== Proteome of Shigella flexneri M90T wild type and five gene-deletion strains grown in LB broth [1-101 of 202] ==

Wild-type Shigella flexneri M90T and strains lacking mnmE, mnmG, pcnB, virF or yejB were grown in LB broth at 37 °C to exponential phase, and whole-cell proteomes were compared. MnmE and MnmG together modify the wobble uridine of several tRNAs, which tunes codon reading during translation. VirF is the AraC-family master activator of the virulence plasmid regulon; it switches on virB, which in turn drives the type III secretion system genes. PcnB is poly(A) polymerase I, which affects RNA decay and plasmid copy number, and YejB is a permease subunit of an ABC peptide transporter.

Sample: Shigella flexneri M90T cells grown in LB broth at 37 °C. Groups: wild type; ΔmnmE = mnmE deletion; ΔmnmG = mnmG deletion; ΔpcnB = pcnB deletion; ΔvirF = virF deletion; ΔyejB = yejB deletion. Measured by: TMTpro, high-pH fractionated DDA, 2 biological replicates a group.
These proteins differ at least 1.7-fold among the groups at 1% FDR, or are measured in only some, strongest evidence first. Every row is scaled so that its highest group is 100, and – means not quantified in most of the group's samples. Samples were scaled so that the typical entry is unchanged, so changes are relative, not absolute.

- EKN05_024800 Virulence regulon transcriptional activator VirB [QCC34429.1] [wild type = 100, ΔmnmE = 46, ΔmnmG = 45, ΔpcnB = 42, ΔvirF = 4, ΔyejB = 83]
- ipaD type III secretion system needle tip complexprotein IpaD [QCC34426.1] [wild type = 100, ΔmnmE = 52, ΔmnmG = 50, ΔpcnB = 49, ΔvirF = 8, ΔyejB = 87]
- EKN05_024625 hypothetical protein [QCC34396.1] [wild type = 80, ΔmnmE = 50, ΔmnmG = 42, ΔpcnB = 42, ΔvirF = 5, ΔyejB = 100]
- EKN05_024780 IpaC/SipC family type III secretion systemeffector [QCC34425.1] [wild type = 100, ΔmnmE = 59, ΔmnmG = 54, ΔpcnB = 48, ΔvirF = 8, ΔyejB = 90]
- EKN05_024755 Virulence protein IcsB [QCC34420.1] [wild type = 100, ΔmnmE = 65, ΔmnmG = 62, ΔpcnB = 44, ΔvirF = 9, ΔyejB = 85]
- EKN05_024670 surface presentation of antigens protein SpaK [QCC34405.1] [wild type = 100, ΔmnmE = 76, ΔmnmG = 75, ΔpcnB = 61, ΔvirF = 6, ΔyejB = 85]
- EKN05_024705 [QCC34412.1] [wild type = 100, ΔmnmE = 69, ΔmnmG = 69, ΔpcnB = 45, ΔvirF = 10, ΔyejB = 86]
- EKN05_024745 type III secretion system effector inositolphosphate phosphatase [QCC34419.1] [wild type = 96, ΔmnmE = 100, ΔmnmG = 100, ΔpcnB = 49, ΔvirF = 10, ΔyejB = 80]
- EKN05_024790 invasin IpaA [QCC34427.1] [wild type = 100, ΔmnmE = 36, ΔmnmG = 33, ΔpcnB = 48, ΔvirF = 10, ΔyejB = 91]
- EKN05_023925 hypothetical protein [QCC34331.1] [wild type = 100, ΔmnmE = 80, ΔmnmG = 79, ΔpcnB = 51, ΔvirF = 11, ΔyejB = 86]
- EKN05_024685 EscC/YscC/HrcC family type III secretion systemouter membrane ring protein [QCC34408.1] [wild type = 100, ΔmnmE = 86, ΔmnmG = 85, ΔpcnB = 55, ΔvirF = 12, ΔyejB = 88]
- virF AraC family invasion system transcriptionalregulator VirF [QCC34318.1] [wild type = 100, ΔmnmE = 80, ΔmnmG = 81, ΔpcnB = 57, ΔvirF = 13, ΔyejB = 88]
- EKN05_024675 EscV/YscV/HrcV family type III secretion systemexport apparatus protein [QCC34406.1] [wild type = 100, ΔmnmE = 53, ΔmnmG = 53, ΔpcnB = 54, ΔvirF = 13, ΔyejB = 89]
- EKN05_024655 surface presentation of antigens protein SpaN [QCC34402.1] [wild type = 100, ΔmnmE = 77, ΔmnmG = 77, ΔpcnB = 57, ΔvirF = 13, ΔyejB = 100]
- icsP omptin family outer membrane protease IcsP [QCC34454.1] [wild type = 100, ΔmnmE = 39, ΔmnmG = 38, ΔpcnB = 39, ΔvirF = 14, ΔyejB = 83]
- EKN05_024765 protein IpgB [QCC34422.1] [wild type = 100, ΔmnmE = 86, ΔmnmG = 83, ΔpcnB = 60, ΔvirF = 13, ΔyejB = 87]
- EKN05_024715 EscJ/YscJ/HrcJ family type III secretion innermembrane ring protein [QCC34413.1] [wild type = 100, ΔmnmE = 82, ΔmnmG = 78, ΔpcnB = 55, ΔvirF = 13, ΔyejB = 90]
- spaM surface presentation of antigens protein SpaM [QCC34403.1] [wild type = 100, ΔmnmE = 65, ΔmnmG = 64, ΔpcnB = 52, ΔvirF = 14, ΔyejB = 93]
- EKN05_024680 YopN family type III secretion system gatekeepersubunit [QCC34407.1] [wild type = 100, ΔmnmE = 70, ΔmnmG = 67, ΔpcnB = 50, ΔvirF = 13, ΔyejB = 81]
- EKN05_024710 type III secretion apparatus protein OrgA/MxiK [QCC34462.1] [wild type = 100, ΔmnmE = 80, ΔmnmG = 79, ΔpcnB = 43, ΔvirF = 15, ΔyejB = 88]
- sipB type III secretion system needle tip complexprotein SipB [QCC34424.1] [wild type = 100, ΔmnmE = 66, ΔmnmG = 63, ΔpcnB = 43, ΔvirF = 15, ΔyejB = 85]
- EKN05_024725 type III secretion system needle complex protein [QCC34415.1] [wild type = 87, ΔmnmE = 47, ΔmnmG = 26, ΔpcnB = 15, ΔvirF = 7, ΔyejB = 100]
- mnmG tRNA uridine-5-carboxymethylaminomethyl(34)synthesis enzyme MnmG [QCC33536.1] [wild type = 59, ΔmnmE = 100, ΔmnmG = 16, ΔpcnB = 49, ΔvirF = 60, ΔyejB = 59]
- EKN05_024740 type III secretion system chaperone [QCC34418.1] [wild type = 100, ΔmnmE = 100, ΔmnmG = 95, ΔpcnB = 58, ΔvirF = 17, ΔyejB = 88]
- EKN05_024000 type III secretion system effectorphosphothreonine lyase [QCC34336.1] [wild type = 100, ΔmnmE = 47, ΔmnmG = 43, ΔpcnB = 42, ΔvirF = 16, ΔyejB = 86]
- EKN05_024665 FliI/YscN family ATPase [QCC34404.1] [wild type = 100, ΔmnmE = 69, ΔmnmG = 66, ΔpcnB = 50, ΔvirF = 18, ΔyejB = 87]
- EKN05_023985 hypothetical protein [QCC34335.1] [wild type = 100, ΔmnmE = 62, ΔmnmG = 62, ΔpcnB = 46, ΔvirF = 14, ΔyejB = 74]
- mxiE AraC family transcriptional activator MxiE [QCC34410.1] [wild type = 100, ΔmnmE = 84, ΔmnmG = 81, ΔpcnB = 56, ΔvirF = 19, ΔyejB = 85]
- EKN05_023905 hypothetical protein [QCC34452.1] [wild type = 100, ΔmnmE = 47, ΔmnmG = 45, ΔpcnB = 26, ΔvirF = 16, ΔyejB = 97]
- EKN05_024500 autotransporter outer membrane beta-barreldomain-containing protein [QCC34387.1] [wild type = 100, ΔmnmE = 70, ΔmnmG = 70, ΔpcnB = 34, ΔvirF = 20, ΔyejB = 97]
- EKN05_024195 ANR family transcriptional regulator [QCC34355.1] [wild type = 80, ΔmnmE = 99, ΔmnmG = 100, ΔpcnB = 18, ΔvirF = 53, ΔyejB = 68]
- sicA type III secretion system translocator chaperoneSicA [QCC34423.1] [wild type = 94, ΔmnmE = 75, ΔmnmG = 72, ΔpcnB = 58, ΔvirF = 21, ΔyejB = 100]
- fhuA ferrichrome porin FhuA [QCC32872.1] [wild type = 98, ΔmnmE = 24, ΔmnmG = 22, ΔpcnB = 73, ΔvirF = 100, ΔyejB = 100]
- EKN05_024690 helix-turn-helix domain-containing protein [QCC34409.1] [wild type = 100, ΔmnmE = 93, ΔmnmG = 91, ΔpcnB = 57, ΔvirF = 21, ΔyejB = 84]
- yedE selenium metabolism membrane protein YedE/FdhT [QCC31329.1] [wild type = 25, ΔmnmE = 90, ΔmnmG = 100, ΔpcnB = 49, ΔvirF = 29, ΔyejB = 23]
- EKN05_024735 protein IpgF [QCC34417.1] [wild type = 91, ΔmnmE = 100, ΔmnmG = 97, ΔpcnB = 45, ΔvirF = 24, ΔyejB = 79]
- EKN05_023710 hypothetical protein [QCC34308.1] [wild type = 100, ΔmnmE = 53, ΔmnmG = 53, ΔpcnB = 48, ΔvirF = 23, ΔyejB = 91]
- EKN05_024040 phosphatase PAP2 family protein [QCC34340.1] [wild type = 100, ΔmnmE = 52, ΔmnmG = 52, ΔpcnB = 40, ΔvirF = 20, ΔyejB = 84]
- pcnB polynucleotide adenylyltransferase PcnB [QCC32879.1] [wild type = 90, ΔmnmE = 100, ΔmnmG = 98, ΔpcnB = 25, ΔvirF = 87, ΔyejB = 91]
- mnmE tRNA uridine-5-carboxymethylaminomethyl(34)synthesis GTPase MnmE [QCC33501.1] [wild type = 89, ΔmnmE = 27, ΔmnmG = 98, ΔpcnB = 99, ΔvirF = 100, ΔyejB = 88]
- EKN05_024645 EscR/YscR/HrcR family type III secretion systemexport apparatus protein [QCC34400.1] [wild type = 87, ΔmnmE = 57, ΔmnmG = 50, ΔpcnB = 51, ΔvirF = 21, ΔyejB = 100]
- EKN05_024700 Mxi-Spa secretion machinery protein MxiL [QCC34411.1] [wild type = 91, ΔmnmE = 100, ΔmnmG = 99, ΔpcnB = 49, ΔvirF = 23, ΔyejB = 91]
- sepA serine protease autotransporter toxin SepA [QCC34306.1] [wild type = 100, ΔmnmE = 89, ΔmnmG = 89, ΔpcnB = 66, ΔvirF = 24, ΔyejB = 79]
- EKN05_024840 hypothetical protein [QCC34434.1] [wild type = 100, ΔmnmE = 56, ΔmnmG = 57, ΔpcnB = 52, ΔvirF = 26, ΔyejB = 91]
- EKN05_024730 protein MxiG [QCC34416.1] [wild type = 100, ΔmnmE = 85, ΔmnmG = 84, ΔpcnB = 61, ΔvirF = 29, ΔyejB = 88]
- EKN05_024650 surface presentation of antigens protein SpaO [QCC34401.1] [wild type = 100, ΔmnmE = 71, ΔmnmG = 70, ΔpcnB = 65, ΔvirF = 21, ΔyejB = 89]
- EKN05_024455 phosphatase PAP2 family protein [QCC34385.1] [wild type = 43, ΔmnmE = 90, ΔmnmG = 100, ΔpcnB = 26, ΔvirF = 47, ΔyejB = 35]
- EKN05_024505 cysteine protease [QCC34388.1] [wild type = 100, ΔmnmE = 79, ΔmnmG = 77, ΔpcnB = 54, ΔvirF = 30, ΔyejB = 91]
- EKN05_024630 EscU/YscU/HrcU family type III secretion systemexport apparatus switch protein [QCC34397.1] [wild type = 100, ΔmnmE = 79, ΔmnmG = 78, ΔpcnB = 66, ΔvirF = 31, ΔyejB = 95]
- pyrE orotate phosphoribosyltransferase [QCC33432.1] [wild type = 86, ΔmnmE = 33, ΔmnmG = 33, ΔpcnB = 80, ΔvirF = 100, ΔyejB = 80]
- EKN05_024760 chaperone protein IpgA [QCC34421.1] [wild type = 100, ΔmnmE = 66, ΔmnmG = 70, ΔpcnB = 55, ΔvirF = 22, ΔyejB = 73]
- EKN05_024005 ShET2/EspL2 family type III secretion systemeffector toxin [QCC34337.1] [wild type = 100, ΔmnmE = 68, ΔmnmG = 65, ΔpcnB = 49, ΔvirF = 20, ΔyejB = 85]
- EKN05_004580 ABC transporter permease [QCC31114.1] [wild type = 35, ΔmnmE = 32, ΔmnmG = 32, ΔpcnB = 37, ΔvirF = 34, ΔyejB = 100]
- treC alpha,alpha-phosphotrehalase [QCC33143.1] [wild type = 33, ΔmnmE = 96, ΔmnmG = 100, ΔpcnB = 63, ΔvirF = 49, ΔyejB = 29]
- slp outer membrane lipoprotein Slp [QCC34277.1] [wild type = 55, ΔmnmE = 29, ΔmnmG = 29, ΔpcnB = 86, ΔvirF = 100, ΔyejB = 43]
- ibpB heat shock chaperone IbpB [QCC33483.1] [wild type = 74, ΔmnmE = 100, ΔmnmG = 94, ΔpcnB = 47, ΔvirF = 33, ΔyejB = 61]
- EKN05_006060 porin [QCC31325.1] [wild type = 40, ΔmnmE = 93, ΔmnmG = 100, ΔpcnB = 44, ΔvirF = 57, ΔyejB = 33]
- ibpA heat shock chaperone IbpA [QCC33484.1] [wild type = 81, ΔmnmE = 100, ΔmnmG = 100, ΔpcnB = 56, ΔvirF = 37, ΔyejB = 67]
- traX type-F conjugative transfer system pilinacetylase TraX [QCC34357.1] [wild type = 60, ΔmnmE = 100, ΔmnmG = 95, ΔpcnB = 37, ΔvirF = 35, ΔyejB = 58]
- panB 3-methyl-2-oxobutanoate hydroxymethyltransferase [QCC32881.1] [wild type = 100, ΔmnmE = 40, ΔmnmG = 41, ΔpcnB = 97, ΔvirF = 96, ΔyejB = 89]
- treB PTS trehalose transporter subunit IIBC [QCC33144.1] [wild type = 36, ΔmnmE = 98, ΔmnmG = 100, ΔpcnB = 71, ΔvirF = 56, ΔyejB = 36]
- osmF glycine betaine ABC transporter substrate-bindingprotein OsmF [QCC31160.1] [wild type = 85, ΔmnmE = 41, ΔmnmG = 40, ΔpcnB = 100, ΔvirF = 97, ΔyejB = 85]
- EKN05_023555 hypothetical protein [QCC34295.1] [wild type = 100, ΔmnmE = 69, ΔmnmG = 65, ΔpcnB = 48, ΔvirF = 34, ΔyejB = 99]
- ipaJ type III secretion system effector cysteineprotease IpaJ [QCC34430.1] [wild type = 100, ΔmnmE = 97, ΔmnmG = 94, ΔpcnB = 55, ΔvirF = 39, ΔyejB = 90]
- EKN05_007150 LysR family transcriptional regulator [QCC31476.1] [wild type = 88, ΔmnmE = 100, ΔmnmG = 99, ΔpcnB = 73, ΔvirF = 35, ΔyejB = 95]
- tdcD propionate kinase [QCC34077.1] [wild type = 54, ΔmnmE = 30, ΔmnmG = 33, ΔpcnB = 34, ΔvirF = 100, ΔyejB = 52]
- EKN05_011565 ribosome modulation factor [QCC32160.1] [wild type = 53, ΔmnmE = 37, ΔmnmG = 38, ΔpcnB = 100, ΔvirF = 78, ΔyejB = 53]
- dhaK dihydroxyacetone kinase subunit DhaK [QCC31938.1] [wild type = 83, ΔmnmE = 42, ΔmnmG = 43, ΔpcnB = 98, ΔvirF = 100, ΔyejB = 80]
- EKN05_001780 6-phospho-beta-glucosidase [QCC30653.1] [wild type = 48, ΔmnmE = 100, ΔmnmG = 100, ΔpcnB = 42, ΔvirF = 46, ΔyejB = 49]
- EKN05_007335 sulfate ABC transporter substrate-bindingprotein [QCC31503.1] [wild type = 69, ΔmnmE = 28, ΔmnmG = 32, ΔpcnB = 65, ΔvirF = 100, ΔyejB = 63]
- ghrB glyoxylate/hydroxypyruvate reductase GhrB [QCC33733.1] [wild type = 83, ΔmnmE = 49, ΔmnmG = 44, ΔpcnB = 87, ΔvirF = 100, ΔyejB = 90]
- EKN05_011725 DUF882 domain-containing protein [QCC32186.1] [wild type = 61, ΔmnmE = 100, ΔmnmG = 97, ΔpcnB = 43, ΔvirF = 40, ΔyejB = 59]
- EKN05_022900 ribosome hibernation promoting factor [QCC34009.1] [wild type = 100, ΔmnmE = 39, ΔmnmG = 32, ΔpcnB = 37, ΔvirF = 61, ΔyejB = 64]
- EKN05_024445 type II toxin-antitoxin system RelB/DinJ familyantitoxin [QCC34383.1] [wild type = 79, ΔmnmE = 45, ΔmnmG = 47, ΔpcnB = 36, ΔvirF = 58, ΔyejB = 100]
- actP cation/acetate symporter ActP [QCC33231.1] [wild type = 42, ΔmnmE = 98, ΔmnmG = 100, ΔpcnB = 79, ΔvirF = 37, ΔyejB = 42]
- yehY glycine betaine ABC transporter permease YehY [QCC31161.1] [wild type = 100, ΔmnmE = 41, ΔmnmG = 39, ΔpcnB = 98, ΔvirF = 82, ΔyejB = 90]
- EKN05_012625 kinase inhibitor [QCC32335.1] [wild type = 95, ΔmnmE = 47, ΔmnmG = 46, ΔpcnB = 100, ΔvirF = 82, ΔyejB = 87]
- nirD nitrite reductase small subunit NirD [QCC33881.1] [wild type = 100, ΔmnmE = 42, ΔmnmG = 35, ΔpcnB = 49, ΔvirF = 84, ΔyejB = 95]
- EKN05_004040 YfbU family protein [QCC31020.1] [wild type = 84, ΔmnmE = 46, ΔmnmG = 47, ΔpcnB = 92, ΔvirF = 100, ΔyejB = 84]
- EKN05_018105 quinone oxidoreductase [QCC33217.1] [wild type = 84, ΔmnmE = 46, ΔmnmG = 47, ΔpcnB = 82, ΔvirF = 100, ΔyejB = 84]
- flhA formate hydrogenlyase transcriptional activatorFlhA [QCC30672.1] [wild type = 81, ΔmnmE = 47, ΔmnmG = 48, ΔpcnB = 100, ΔvirF = 97, ΔyejB = 87]
- rlmM 23S rRNA (cytidine(2498)-2'-O)-methyltransferaseRlmM [QCC30573.1] [wild type = 100, ΔmnmE = 48, ΔmnmG = 48, ΔpcnB = 90, ΔvirF = 95, ΔyejB = 92]
- gadX DNA-binding transcriptional regulator GadX [QCC33355.1] [wild type = 72, ΔmnmE = 42, ΔmnmG = 42, ΔpcnB = 100, ΔvirF = 94, ΔyejB = 70]
- hdeB acid-activated periplasmic chaperone HdeB [QCC33742.1] [wild type = 68, ΔmnmE = 42, ΔmnmG = 31, ΔpcnB = 35, ΔvirF = 46, ΔyejB = 100]
- EKN05_007420 glutamate decarboxylase [QCC31515.1] [wild type = 99, ΔmnmE = 49, ΔmnmG = 47, ΔpcnB = 69, ΔvirF = 100, ΔyejB = 94]
- EKN05_018980 glutamate decarboxylase [QCC33354.1] [wild type = 99, ΔmnmE = 49, ΔmnmG = 47, ΔpcnB = 69, ΔvirF = 100, ΔyejB = 94]
- fhuC Fe3+-hydroxamate ABC transporter ATP-bindingprotein FhuC [QCC34229.1] [wild type = 93, ΔmnmE = 48, ΔmnmG = 49, ΔpcnB = 78, ΔvirF = 99, ΔyejB = 100]
- gadC glutamate:gamma-aminobutyrate antiporter [QCC31514.1] [wild type = 100, ΔmnmE = 40, ΔmnmG = 41, ΔpcnB = 75, ΔvirF = 98, ΔyejB = 88]
- sdhD succinate dehydrogenase membrane anchor subunit [QCC32456.1] [wild type = 52, ΔmnmE = 99, ΔmnmG = 100, ΔpcnB = 62, ΔvirF = 43, ΔyejB = 54]
- EKN05_022185 nitrite reductase large subunit [QCC33882.1] [wild type = 95, ΔmnmE = 45, ΔmnmG = 40, ΔpcnB = 52, ΔvirF = 85, ΔyejB = 100]
- EKN05_023110 DEAD/DEAH family ATP-dependent RNA helicase [QCC34046.1] [wild type = 59, ΔmnmE = 97, ΔmnmG = 100, ΔpcnB = 48, ΔvirF = 54, ΔyejB = 59]
- EKN05_000830 phosphoglycerate kinase [QCC30499.1] [wild type = 96, ΔmnmE = 49, ΔmnmG = 50, ΔpcnB = 92, ΔvirF = 100, ΔyejB = 90]
- pdxY pyridoxal kinase PdxY [QCC34166.1] [wild type = 100, ΔmnmE = 50, ΔmnmG = 50, ΔpcnB = 99, ΔvirF = 86, ΔyejB = 94]
- EKN05_009190 DUF1480 family protein [QCC31783.1] [wild type = 86, ΔmnmE = 46, ΔmnmG = 41, ΔpcnB = 100, ΔvirF = 76, ΔyejB = 92]
- sdhA succinate dehydrogenase flavoprotein subunit [QCC32457.1] [wild type = 59, ΔmnmE = 100, ΔmnmG = 98, ΔpcnB = 65, ΔvirF = 45, ΔyejB = 58]
- gadW acid resistance transcriptional activator GadW [QCC33356.1] [wild type = 88, ΔmnmE = 46, ΔmnmG = 46, ΔpcnB = 86, ΔvirF = 100, ΔyejB = 94]
- cspA RNA chaperone/antiterminator CspA [QCC33736.1] [wild type = 62, ΔmnmE = 100, ΔmnmG = 93, ΔpcnB = 43, ΔvirF = 51, ΔyejB = 73]
- glpC anaerobic glycerol-3-phosphate dehydrogenasesubunit C [QCC31061.1] [wild type = 100, ΔmnmE = 42, ΔmnmG = 46, ΔpcnB = 58, ΔvirF = 81, ΔyejB = 88]
- odhB 2-oxoglutarate dehydrogenase complexdihydrolipoyllysine-residue succinyltransferase [QCC32460.1] [wild type = 64, ΔmnmE = 100, ΔmnmG = 96, ΔpcnB = 60, ΔvirF = 47, ΔyejB = 57]
- EKN05_001380 DUF2799 domain-containing protein [QCC30588.1] [wild type = 77, ΔmnmE = 51, ΔmnmG = 46, ΔpcnB = 93, ΔvirF = 100, ΔyejB = 79]
- lysA diaminopimelate decarboxylase [QCC30545.1] [wild type = 87, ΔmnmE = 50, ΔmnmG = 46, ΔpcnB = 61, ΔvirF = 100, ΔyejB = 92]

Proteins encoded on the virulence plasmid dominate the most variable rows: the regulator VirB, type III secretion needle and export components (Spa and Mxi proteins) and effectors such as IpaA, IpaC, IpaD and IcsB. These fall to about a tenth to a fifth of wild-type levels without VirF, which fits VirF acting upstream of virB. Most are also lower in the ΔmnmE, ΔmnmG and ΔpcnB strains, often around half of wild-type levels. In ΔmnmE and ΔmnmG, however, a few stay at or above wild-type levels, such as the inositol phosphate phosphatase effector and a type III secretion chaperone. Each mutant is a separately constructed strain, so strain-specific differences can add to the effect of each deletion.